Title: Proteins in immunodepleted knee synovial fluid from human osteoarthritis, ankylosing spondylitis, gout and rheumatoid arthritis

Synovial fluid was drawn from swollen, painful knees of patients with one of four joint diseases. Osteoarthritis is a degenerative, largely non-inflammatory arthritis. Rheumatoid arthritis and gout are inflammatory arthritides of autoimmune and crystal origin, and ankylosing spondylitis is a chronic inflammatory disease of the spine that can also involve peripheral joints. Before label-free LC-MS/MS, fourteen highly abundant plasma proteins were removed by antibody affinity depletion, including albumin, immunoglobulins, transferrin, haptoglobin, fibrinogen and complement C3.

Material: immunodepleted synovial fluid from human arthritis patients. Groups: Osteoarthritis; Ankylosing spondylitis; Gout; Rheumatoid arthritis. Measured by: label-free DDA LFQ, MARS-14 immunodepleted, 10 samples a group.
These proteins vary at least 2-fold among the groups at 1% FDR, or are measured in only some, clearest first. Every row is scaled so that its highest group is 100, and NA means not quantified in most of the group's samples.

Gene name	Protein name	Osteoarthritis	Ankylosing spondylitis	Gout	Rheumatoid arthritis
LTF	Lactotransferrin	<1	100	65	42
S100A9	Protein S100-A9	2	95	100	33
S100A8	Protein S100-A8	<1	38	100	20
PFN1	Profilin-1	4	53	70	100
ENO1	Alpha-enolase	3	37	47	100
LCP1	Plastin-2	5	33	65	100
CAT	Catalase	3	35	48	100
DEFA3/DEFA1	Neutrophil defensin 3	6	100	69	85
H3C15	Histone H3.2	4	6	27	100
ACTB	Actin, cytoplasmic 1	9	33	49	100
APCS	Serum amyloid P-component	14	100	34	8
PGAM1/PGAM4	Phosphoglycerate mutase 1	7	32	48	100
PGK1	Phosphoglycerate kinase 1	7	47	57	100
SERPINA6	Corticosteroid-binding globulin	39	21	16	100
MMP3	Stromelysin-1	9	100	34	54
SH3BGRL3	SH3 domain-binding glutamic acid-rich-like protein 3	9	25	100	39
ACTG1	Actin, cytoplasmic 2	13	38	100	NA
HSPA8	Heat shock cognate 71 kDa protein	7	30	49	100
HSPA1B/HSPA1A	Heat shock 70 kDa protein 1B	7	67	85	100
YWHAZ	14-3-3 protein zeta/delta	15	34	67	100
CILP	Cartilage intermediate layer protein 1	100	23	59	11
TPI1	Triosephosphate isomerase	12	49	59	100
DKK3	Dickkopf-related protein 3	100	15	27	33
VCAN	Versican core protein	100	25	28	15
TMSB4X	Thymosin beta-4	10	47	100	34
ALDOA	Fructose-bisphosphate aldolase A	20	38	64	100
SERPINA5	Plasma serine protease inhibitor	100	31	40	60
FABP5	Fatty acid-binding protein 5	12	29	100	24
YWHAB	14-3-3 protein beta/alpha	NA	16	66	100
TGFBI	Transforming growth factor-beta-induced protein ig-h3	44	17	40	100
IGFBP6	Insulin-like growth factor-binding protein 6	100	31	45	24
TTR	Transthyretin	29	53	60	100
SERPINA4	Kallistatin	87	32	44	100
SHBG	Sex hormone-binding globulin	62	35	26	100
H4C1	Histone H4	NA	32	33	100
TKT	Transketolase	NA	26	47	100
ACAN	Aggrecan core protein	100	26	46	31
CFP	Properdin	100	98	81	44
HAPLN1	Hyaluronan and proteoglycan link protein 1	100	NA	30	26
SAA2	Serum amyloid A-2 protein	NA	100	79	25
MGP	Matrix Gla protein	100	26	37	NA
CDH13	Cadherin-13	100	84	93	36
PLTP	Phospholipid transfer protein	24	24	NA	100
SPARCL1	SPARC-like protein 1	100	32	31	31
CD248	Endosialin	100	62	48	29
SERPINA10	Protein Z-dependent protease inhibitor	35	61	47	100
CD59	CD59 glycoprotein	100	42	77	34
FGA	Fibrinogen alpha chain	36	79	100	62
IGF1	Insulin-like growth factor 1	100	77	77	35
SELL	L-selectin	88	100	84	48
LYZ	Lysozyme C	41	78	95	100
CD14	Monocyte differentiation antigen CD14	46	57	52	100
HGFAC	Hepatocyte growth factor activator serine protease	100	48	59	54
BCHE	Cholinesterase	88	100	44	97
CPB2	Carboxypeptidase B2	100	53	49	83
CRTAC1	Cartilage acidic protein 1	100	56	48	66

Cartilage matrix proteins such as CILP and versican, along with DKK3, are highest in osteoarthritis fluid, and cytoplasmic proteins generally sit lowest there, fitting its scarcity of infiltrating cells. Neutrophil proteins (S100A8/A9, defensins, lactotransferrin) are abundant in ankylosing spondylitis and gout. Glycolytic enzymes, beta-actin and histone H3 peak in rheumatoid arthritis, pointing to more cell-derived material; MMP3 and serum amyloid P are highest in ankylosing spondylitis.